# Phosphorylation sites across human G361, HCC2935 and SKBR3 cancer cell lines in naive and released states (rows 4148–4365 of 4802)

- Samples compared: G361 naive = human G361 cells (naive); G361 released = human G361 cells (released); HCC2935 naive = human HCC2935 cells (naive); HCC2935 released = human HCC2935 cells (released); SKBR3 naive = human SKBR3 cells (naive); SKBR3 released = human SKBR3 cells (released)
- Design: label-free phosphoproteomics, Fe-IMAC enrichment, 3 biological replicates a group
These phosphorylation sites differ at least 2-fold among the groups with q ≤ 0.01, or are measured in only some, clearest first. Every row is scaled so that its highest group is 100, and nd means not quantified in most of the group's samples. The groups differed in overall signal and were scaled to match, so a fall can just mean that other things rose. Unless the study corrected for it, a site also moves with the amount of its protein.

gene	site	accession	protein	G361 naive	G361 released	HCC2935 naive	HCC2935 released	SKBR3 naive	SKBR3 released
PRRC2A	S1004	P48634	Protein PRRC2A	99	100	77	75	69	48
TNRC18	T2146	O15417	Trinucleotide repeat-containing gene 18 protein	67	50	97	100	84	89
PKP4	S231	Q99569	Plakophilin-4	nd	nd	100	80	nd	50
CDC42BPG	S1492	Q6DT37	Serine/threonine-protein kinase MRCK gamma	nd	nd	nd	100	49	44
RIC8A	S436	Q9NPQ8	Chaperone Ric-8A	nd	nd	100	84	48	62
EZH2	T487	Q15910	Histone-lysine N-methyltransferase EZH2	91	100	71	49	50	58
ESCO2	S75	Q56NI9	N-acetyltransferase ESCO2	nd	nd	100	nd	48	67
UBXN7	S288	O94888	UBX domain-containing protein 7	68	100	38	43	nd	nd
TMSB4X	T23	P62328	Thymosin beta-4	nd	nd	29	100	nd	nd
SON	T959	P18583	Protein SON	94	nd	49	77	87	100
NCAPG	S674	Q9BPX3	Condensin complex subunit 3	85	100	81	50	56	nd
MAGI3	S1255 and/or S1257	Q5TCQ9	Membrane-associated guanylate kinase, WW and PDZ domain-containing protein 3	nd	nd	100	74	30	42
TCEAL4	S102	Q96EI5	Transcription elongation factor A protein-like 4	54	49	100	nd	nd	nd
CLEC16A	S863	Q2KHT3	Protein CLEC16A	nd	nd	nd	25	100	82
MTMR1	S653	Q13613	Phosphatidylinositol-3-phosphate phosphatase MTMR1	68	nd	91	100	53	63
EPS8L2	T184	Q9H6S3	Epidermal growth factor receptor kinase substrate 8-like protein 2	nd	nd	95	100	45	58
HNRNPM	S452	P52272	Heterogeneous nuclear ribonucleoprotein M	49	81	100	86	54	nd
LIMCH1	S169	Q9UPQ0	LIM and calponin homology domains-containing protein 1	nd	nd	83	100	62	39
PPP1R13L	S134	Q8WUF5	RelA-associated inhibitor	nd	nd	79	100	53	48
AAK1	T606	Q2M2I8	AP2-associated protein kinase 1	53	49	100	94	66	58
MUC21	S543	Q5SSG8	Mucin-21	nd	nd	100	38	nd	nd
DIDO1	S1456	Q9BTC0	Death-inducer obliterator 1	100	92	50	48	89	74
MDN1	S4538	Q9NU22	Midasin	88	89	53	50	100	67
RPS6KB1	S441	P23443	Ribosomal protein S6 kinase beta-1	66	64	93	100	50	nd
ADAM9	T761	Q13443	Disintegrin and metalloproteinase domain-containing protein 9	nd	nd	78	100	nd	23
MAP7D1	S116	Q3KQU3	MAP7 domain-containing protein 1	100	86	50	82	60	71
ARHGEF16	S174	Q5VV41	Rho guanine nucleotide exchange factor 16	nd	nd	84	66	93	100
RAB11FIP4	S324	Q86YS3	Rab11 family-interacting protein 4	nd	48	nd	100	66	60
CCDC9B	S201	Q6ZUT6	Coiled-coil domain-containing protein 9B	98	100	50	58	83	71
STK11IP	S761	Q8N1F8	Serine/threonine-protein kinase 11-interacting protein	52	49	66	58	95	100
KRT7	S7	P08729	Keratin, type II cytoskeletal 7	nd	nd	100	94	69	87
FMNL2	S171	Q96PY5	Formin-like protein 2	100	95	50	62	nd	nd
MAP3K2	S153	Q9Y2U5	Mitogen-activated protein kinase kinase kinase 2	58	48	54	56	67	100
TFAP2C/TFAP2A/TFAP2E/…	S236	Q92754	Transcription factor AP-2 gamma	nd	49	nd	nd	78	100
ENTR1	S247	Q96C92	Endosome-associated-trafficking regulator 1	70	nd	50	61	100	92
MISP	T287	Q8IVT2	Mitotic interactor and substrate of PLK1	nd	nd	48	nd	75	100
PARD3	S383	Q8TEW0	Partitioning defective 3 homolog	66	49	100	99	68	59
ATF7IP	S673	Q6VMQ6	Activating transcription factor 7-interacting protein 1	100	84	nd	nd	60	48
KRT19	S22	P08727	Keratin, type I cytoskeletal 19	nd	nd	95	100	73	84
MISP	S543	Q8IVT2	Mitotic interactor and substrate of PLK1	nd	nd	58	86	47	100
ANK3	S1405	Q12955	Ankyrin-3	nd	nd	100	51	54	67
BOD1L1	S2975	Q8NFC6	Biorientation of chromosomes in cell division protein 1-like 1	nd	59	100	nd	49	nd
CTIF	S299	O43310	CBP80/20-dependent translation initiation factor	100	nd	nd	nd	84	53
MISP	S394	Q8IVT2	Mitotic interactor and substrate of PLK1	nd	nd	67	68	49	100
DSP	S176	P15924	Desmoplakin	nd	nd	53	100	nd	nd
SLAIN2	S87	Q9P270	SLAIN motif-containing protein 2	33	61	87	100	nd	nd
BOD1L1	S1077	Q8NFC6	Biorientation of chromosomes in cell division protein 1-like 1	nd	100	42	64	66	55
ARHGAP35	S1150	Q9NRY4	Rho GTPase-activating protein 35	nd	nd	nd	nd	64	100
MLPH	S266	Q9BV36	Melanophilin	64	61	100	74	nd	nd
C6orf132	T297	Q5T0Z8	Uncharacterized protein C6orf132	nd	nd	95	100	52	59
RBM15B	S609	Q8NDT2	Putative RNA-binding protein 15B	65	100	46	36	nd	45
MAP1B	S1322	P46821	Microtubule-associated protein 1B	23	nd	100	41	nd	nd
RCHY1	S257	Q96PM5	RING finger and CHY zinc finger domain-containing protein 1	nd	nd	nd	nd	54	100
NECTIN3	S447	Q9NQS3	Nectin-3	47	55	60	100	nd	62
ARFGEF3	S2079	Q5TH69	Brefeldin A-inhibited guanine nucleotide-exchange protein 3	nd	nd	nd	nd	48	100
LAD1	S272	O00515	Ladinin-1	nd	nd	100	47	53	61
CLMN	S635	Q96JQ2	Calmin	nd	nd	61	nd	72	100
CDS2	S21	O95674	Phosphatidate cytidylyltransferase 2	52	66	nd	33	100	nd
KLF13	S162	Q9Y2Y9	Krueppel-like factor 13	52	59	nd	nd	79	100
NAV1	S648	Q8NEY1	Neuron navigator 1	nd	nd	nd	nd	48	100
CRYBG1	S430	Q9Y4K1	Beta/gamma crystallin domain-containing protein 1	nd	nd	100	52	17	36
R3HDM1/ARPP21	S282	Q15032	R3H domain-containing protein 1	42	32	35	nd	58	100
ARHGEF10	S379	O15013	Rho guanine nucleotide exchange factor 10	71	61	85	100	nd	nd
SHROOM3	S1173	Q8TF72	Protein Shroom3	nd	nd	60	100	26	35
USP20	S134	Q9Y2K6	Ubiquitin carboxyl-terminal hydrolase 20	59	26	nd	nd	100	75
NOL4L	S130	Q96MY1	Nucleolar protein 4-like	100	nd	nd	45	nd	nd
TES	S168	Q9UGI8	Testin	nd	nd	100	61	52	72
SHROOM4	S1019	Q9ULL8	Protein Shroom4	nd	nd	38	65	59	100
RBBP8NL	S645	Q8NC74	RBBP8 N-terminal-like protein	nd	nd	100	63	51	56
CTNND1	T869	O60716	Catenin delta-1	43	50	100	nd	nd	nd
LIMA1	S225	Q9UHB6	LIM domain and actin-binding protein 1	nd	36	nd	nd	100	68
MAP4K4	S639	O95819	Mitogen-activated protein kinase kinase kinase kinase 4	52	52	100	91	nd	nd
MMTAG2	S220	Q9BU76	Multiple myeloma tumor-associated protein 2	47	nd	nd	62	60	100
BCL3	S41	P20749	B-cell lymphoma 3 protein	nd	nd	36	47	100	nd
RPL13	S140	P26373	Large ribosomal subunit protein eL13	28	nd	92	100	nd	nd
PACS1	S529	Q6VY07	Phosphofurin acidic cluster sorting protein 1	100	nd	nd	30	nd	nd
SHANK2	S422	Q9UPX8	SH3 and multiple ankyrin repeat domains protein 2	nd	nd	25	100	nd	51
GPA33	S313	Q99795	Cell surface A33 antigen	nd	nd	100	50	nd	nd
KRT7	S254	P08729	Keratin, type II cytoskeletal 7	nd	nd	55	43	87	100
KRT18	S42	P05783	Keratin, type I cytoskeletal 18	nd	nd	nd	20	nd	100
PKP2	S135	Q99959	Plakophilin-2	nd	nd	41	100	nd	nd
NEDD4L	S449	Q96PU5	E3 ubiquitin-protein ligase NEDD4-like	68	100	nd	nd	nd	nd
CHAF1A	S65	Q13111	Chromatin assembly factor 1 subunit A	98	100	nd	nd	44	nd
PHLDB2	T898	Q86SQ0	Pleckstrin homology-like domain family B member 2	59	54	100	nd	nd	nd
ARFGEF2	S218	Q9Y6D5	Brefeldin A-inhibited guanine nucleotide-exchange protein 2	nd	nd	nd	44	100	88
TFEB	S423	P19484	Transcription factor EB	51	nd	69	100	nd	nd
ERBB2	S998	P04626	Receptor tyrosine-protein kinase erbB-2	nd	nd	nd	nd	100	66
AFAP1	S548	Q8N556	Actin filament-associated protein 1	nd	nd	74	100	49	nd
NAV1	S528	Q8NEY1	Neuron navigator 1	nd	nd	nd	nd	59	100
LAD1	S64	O00515	Ladinin-1	nd	nd	44	nd	81	100
SARG	S339	Q9BW04	Specifically androgen-regulated gene protein	nd	nd	63	100	nd	nd
PRKD3	S27	O94806	Serine/threonine-protein kinase D3	100	60	nd	nd	nd	nd
EPN3	S393	Q9H201	Epsin-3	nd	nd	44	44	100	64
TACC2	S2134	O95359	Transforming acidic coiled-coil-containing protein 2	nd	nd	nd	nd	100	65
CDK12	T514	Q9NYV4	Cyclin-dependent kinase 12	100	92	nd	64	50	57
ARHGAP17	S575	Q68EM7	Rho GTPase-activating protein 17	88	100	nd	51	79	79
ARFGEF3	S1061	Q5TH69	Brefeldin A-inhibited guanine nucleotide-exchange protein 3	nd	nd	54	50	100	86
PLEKHA7	S612	Q6IQ23	Pleckstrin homology domain-containing family A member 7	nd	nd	100	nd	62	51
CCP110	S372	O43303	Centriolar coiled-coil protein of 110 kDa	50	41	31	100	nd	nd
SVIL	T657	O95425	Supervillin	nd	nd	52	100	nd	nd
RANBP2	S1456	P49792	E3 SUMO-protein ligase RanBP2	100	42	nd	nd	nd	nd
SH3BP1/BARGIN	S262	Q9Y3L3	SH3 domain-binding protein 1	100	nd	nd	82	nd	34
MYH14	S1969	Q7Z406	Myosin-14	nd	40	nd	100	51	77
RAD18	S471	Q9NS91	E3 ubiquitin-protein ligase RAD18	65	nd	nd	nd	91	100
NUP214	S430	P35658	Nuclear pore complex protein Nup214	nd	nd	100	nd	54	64
FRMD8	S408	Q9BZ67	FERM domain-containing protein 8	nd	nd	36	43	100	21
ERGIC3	S116	Q9Y282	Endoplasmic reticulum-Golgi intermediate compartment protein 3	nd	nd	54	100	nd	nd
NAV2	S385	Q8IVL1	Neuron navigator 2	80	100	nd	34	nd	nd
ZNF687	S183	Q8N1G0	Zinc finger protein 687	100	60	nd	nd	45	60
GRB7	T23	Q14451	Growth factor receptor-bound protein 7	nd	nd	nd	nd	100	56
KRT8	S24	P05787	Keratin, type II cytoskeletal 8	nd	nd	37	29	100	59
TEX2	S295	Q8IWB9	Testis-expressed protein 2	nd	nd	nd	43	100	90
DLG1	S573	Q12959	Disks large homolog 1	nd	27	50	nd	nd	100
EXPH5	S1821	Q8NEV8	Exophilin-5	nd	nd	99	100	51	88
MGMT	S201	P16455	Methylated-DNA--protein-cysteine methyltransferase	37	76	100	85	nd	nd
RBBP8NL	S196	Q8NC74	RBBP8 N-terminal-like protein	nd	nd	62	54	76	100
RIPK3	S410	Q9Y572	Receptor-interacting serine/threonine-protein kinase 3	nd	nd	54	51	100	81
COL17A1	S93	Q9UMD9	Collagen alpha-1(XVII) chain	nd	nd	79	100	nd	nd
NDRG2	S338	Q9UN36	Protein NDRG2	nd	nd	68	100	nd	nd
STK39	S370	Q9UEW8	STE20/SPS1-related proline-alanine-rich protein kinase	36	66	100	94	nd	nd
PDS5B	S1257	Q9NTI5	Sister chromatid cohesion protein PDS5 homolog B	100	73	nd	54	52	57
MYO18A	S102	Q92614	Unconventional myosin-XVIIIa	nd	nd	nd	nd	100	57
VIM	S39	P08670	Vimentin	100	74	nd	nd	nd	nd
CAP1	T307	Q01518	Adenylyl cyclase-associated protein 1	100	nd	89	29	86	nd
SLC12A7	T30	Q9Y666	Solute carrier family 12 member 7	100	89	56	60	nd	nd
SOWAHC	S213	Q53LP3	Ankyrin repeat domain-containing protein SOWAHC	100	83	52	nd	nd	nd
AKAP12	S612	Q02952	A-kinase anchor protein 12	100	78	nd	nd	nd	nd
C11orf96	T55	Q7Z7L8	Uncharacterized protein C11orf96	100	71	nd	nd	nd	nd
EPB41L3	S962	Q9Y2J2	Band 4.1-like protein 3	59	62	98	100	nd	nd
EIF2S2	T111	P20042	Eukaryotic translation initiation factor 2 subunit 2	nd	nd	100	84	44	44
YAP1	S340	P46937	Transcriptional coactivator YAP1	nd	nd	92	100	58	61
CLDN7	S206	O95471	Claudin-7	nd	nd	100	84	50	59
AKAP12	S627	Q02952	A-kinase anchor protein 12	70	100	nd	nd	nd	nd
UBE2O	S87 and/or S89	Q9C0C9	(E3-independent) E2 ubiquitin-conjugating enzyme	nd	nd	52	nd	nd	100
SRRM2	S2030	Q9UQ35	Serine/arginine repetitive matrix protein 2	56	100	nd	nd	49	nd
EPB41L3	T469	Q9Y2J2	Band 4.1-like protein 3	58	55	100	57	nd	nd
RASEF	S476	Q8IZ41	Ras and EF-hand domain-containing protein	nd	nd	100	nd	53	51
FOXA1	S307	P55317	Hepatocyte nuclear factor 3-alpha	nd	nd	100	54	62	85
CLASP2	S1013	O75122	CLIP-associating protein 2	nd	94	55	58	nd	100
TJP2	S450	Q9UDY2	Tight junction protein 2	nd	nd	58	63	71	100
CRYBG1	S892	Q9Y4K1	Beta/gamma crystallin domain-containing protein 1	nd	nd	100	92	55	67
BCOR	S1139	Q6W2J9	BCL-6 corepressor	52	nd	nd	100	nd	nd
INPP5J	S150	Q15735	Phosphatidylinositol 4,5-bisphosphate 5-phosphatase A	nd	nd	nd	nd	100	71
MDC1	T378	Q14676	Mediator of DNA damage checkpoint protein 1	45	100	38	nd	nd	nd
PTK2B	S375	Q14289	Protein-tyrosine kinase 2-beta	nd	nd	100	93	44	44
GOLIM4	S583	O00461	Golgi integral membrane protein 4	nd	nd	57	100	nd	nd
ZBTB7A	S337	O95365	Zinc finger and BTB domain-containing protein 7A	nd	nd	nd	nd	100	36
CRYBG1	T933	Q9Y4K1	Beta/gamma crystallin domain-containing protein 1	nd	nd	74	100	35	nd
SLC20A2	S316	Q08357	Sodium-dependent phosphate transporter 2	nd	nd	nd	nd	54	100
ZNF330	S291	Q9Y3S2	Zinc finger protein 330	100	89	nd	nd	88	73
PDZD2	S1270	O15018	PDZ domain-containing protein 2	nd	nd	100	nd	71	50
FIP1L1	S500	Q6UN15	Pre-mRNA 3'-end-processing factor FIP1	nd	nd	100	59	62	60
CAMSAP2	S416	Q08AD1	Calmodulin-regulated spectrin-associated protein 2	nd	nd	46	nd	nd	100
GPA33	T309	Q99795	Cell surface A33 antigen	nd	nd	100	60	nd	nd
SRRM2	S1925 and/or T1927	Q9UQ35	Serine/arginine repetitive matrix protein 2	88	100	36	nd	nd	nd
EIF4ENIF1	S587	Q9NRA8	Eukaryotic translation initiation factor 4E transporter	33	48	100	nd	28	nd
LMNA	S632	P02545	Prelamin-A/C	nd	nd	100	100	nd	54
PDE8A	S457	O60658	High affinity cAMP-specific and IBMX-insensitive 3',5'-cyclic phosphodiesterase 8A	84	100	60	87	nd	nd
CAMSAP3	S334	Q9P1Y5	Calmodulin-regulated spectrin-associated protein 3	nd	nd	64	61	100	85
MTMR10	S607	Q9NXD2	Myotubularin-related protein 10	75	50	nd	nd	68	100
LSR	S493	Q86X29	Lipolysis-stimulated lipoprotein receptor	nd	nd	84	77	59	100
NPM1	S243	P06748	Nucleophosmin	58	58	nd	nd	78	100
KRT8	S2	P05787	Keratin, type II cytoskeletal 8	nd	nd	94	48	81	100
RGS3	S806	P49796	Regulator of G-protein signaling 3	nd	nd	100	99	58	86
TNKS1BP1	S1637	Q9C0C2	182 kDa tankyrase-1-binding protein	nd	nd	66	66	100	90
NDRG1	S333	Q92597	Protein NDRG1	nd	nd	nd	nd	51	100
TC2N	S156	Q8N9U0	Tandem C2 domains nuclear protein	nd	nd	100	62	nd	60
SIPA1L3	S100	O60292	Signal-induced proliferation-associated 1-like protein 3	nd	nd	100	53	nd	nd
KAZN	S352	Q674X7	Kazrin	51	48	nd	nd	100	73
S100A16	S103	Q96FQ6	Protein S100-A16	nd	nd	nd	nd	64	100
ARHGDIA	S24	P52565	Rho GDP-dissociation inhibitor 1	nd	86	59	nd	100	nd
BAG3	S279	O95817	BAG family molecular chaperone regulator 3	nd	nd	74	nd	55	100
ITPRID2	S668	P28290	Protein ITPRID2	52	nd	88	100	nd	44
EI24	S56	O14681	Etoposide-induced protein 2.4 homolog	nd	100	nd	88	56	nd
TASOR2	S1025	Q5VWN6	Protein TASOR 2	100	nd	59	nd	nd	nd
EIF3M	S337	Q7L2H7	Eukaryotic translation initiation factor 3 subunit M	100	73	nd	nd	32	nd
MME	S6	P08473	Neprilysin	62	100	nd	nd	nd	nd
MIA2/CTAGE1	S1255	Q96PC5	Melanoma inhibitory activity protein 2	nd	nd	81	75	82	100
COPE	S99	O14579	Coatomer subunit epsilon	nd	nd	nd	nd	78	100
ERBIN	S852	Q96RT1	Erbin	nd	46	76	100	65	nd
AKAP12	S629	Q02952	A-kinase anchor protein 12	73	100	nd	nd	nd	nd
TRPS1	S90	Q9UHF7	Zinc finger transcription factor Trps1	nd	nd	nd	nd	64	100
TBC1D10B	S687	Q4KMP7	TBC1 domain family member 10B	nd	nd	nd	nd	67	100
SHROOM2	S1039	Q13796	Protein Shroom2	61	56	79	100	nd	nd
TFPI2	S168	P48307	Tissue factor pathway inhibitor 2	nd	nd	59	100	nd	nd
SEC24B	T329	O95487	Protein transport protein Sec24B	57	nd	nd	nd	100	nd
ITGB4	S1069	P16144	Integrin beta-4	nd	nd	100	35	nd	nd
ARHGEF12	S637	Q9NZN5	Rho guanine nucleotide exchange factor 12	66	57	91	nd	nd	100
ATXN2L	S409	Q8WWM7	Ataxin-2-like protein	50	64	nd	100	nd	nd
CPSF7	S48	Q8N684	Cleavage and polyadenylation specificity factor subunit 7	100	98	nd	nd	59	nd
LSR	S530	Q86X29	Lipolysis-stimulated lipoprotein receptor	nd	nd	84	100	64	51
NF1	S657	P21359	Neurofibromin	100	69	nd	nd	nd	nd
MPHOSPH8	S392	Q99549	M-phase phosphoprotein 8	nd	nd	60	100	nd	65
ELL	S442	P55199	RNA polymerase II elongation factor ELL	91	100	64	47	nd	nd
MACC1	S515	Q6ZN28	Metastasis-associated in colon cancer protein 1	nd	nd	100	97	63	78
ARHGEF5	S11	Q12774	Rho guanine nucleotide exchange factor 5	nd	nd	100	nd	51	40
ALKBH5	S64	Q6P6C2	RNA demethylase ALKBH5	100	46	54	nd	nd	33
KMT2D	S4359	O14686	Histone-lysine N-methyltransferase 2D	100	nd	nd	nd	45	78
NAV1	S1181	Q8NEY1	Neuron navigator 1	nd	nd	nd	nd	70	100
HID1	S653	Q8IV36	Protein HID1	nd	nd	53	69	100	77
PPP1R13L	S358	Q8WUF5	RelA-associated inhibitor	nd	nd	78	61	100	75
ATF2	S112	P15336	Cyclic AMP-dependent transcription factor ATF-2	nd	nd	100	43	nd	nd
TMEM94	S445	Q12767	Transmembrane protein 94	100	67	nd	41	72	77
AP3D1	S9	O14617	AP-3 complex subunit delta-1	nd	nd	62	50	82	100
PATJ	S645	Q8NI35	InaD-like protein	nd	nd	82	100	64	64
TANC2	S1458	Q9HCD6	Protein TANC2	nd	nd	49	nd	100	53
CRIP2	S104	P52943	Cysteine-rich protein 2	nd	nd	nd	nd	62	100
SYTL2	S562	Q9HCH5	Synaptotagmin-like protein 2	nd	nd	65	100	nd	nd
ARMCX3	S72	Q9UH62	Armadillo repeat-containing X-linked protein 3	100	62	59	46	nd	nd
EPB41L1	S870	Q9H4G0	Band 4.1-like protein 1	nd	nd	62	100	45	nd
SPTBN2	S2171	O15020	Spectrin beta chain, non-erythrocytic 2	nd	nd	66	66	88	100
ITGB4	T1530	P16144	Integrin beta-4	nd	nd	67	100	nd	nd
LIG1	S51	P18858	DNA ligase 1	74	63	nd	nd	100	nd
ERBIN	S1179	Q96RT1	Erbin	nd	nd	86	100	nd	64
SLC16A1	S498	P53985	Monocarboxylate transporter 1	nd	nd	61	100	nd	nd
FAM76B	S193	Q5HYJ3	Protein FAM76B	nd	62	80	nd	100	nd
RBM23	S149	Q86U06	Probable RNA-binding protein 23	nd	96	100	81	64	nd
NCCRP1	S28	Q6ZVX7	F-box only protein 50	87	100	nd	nd	66	92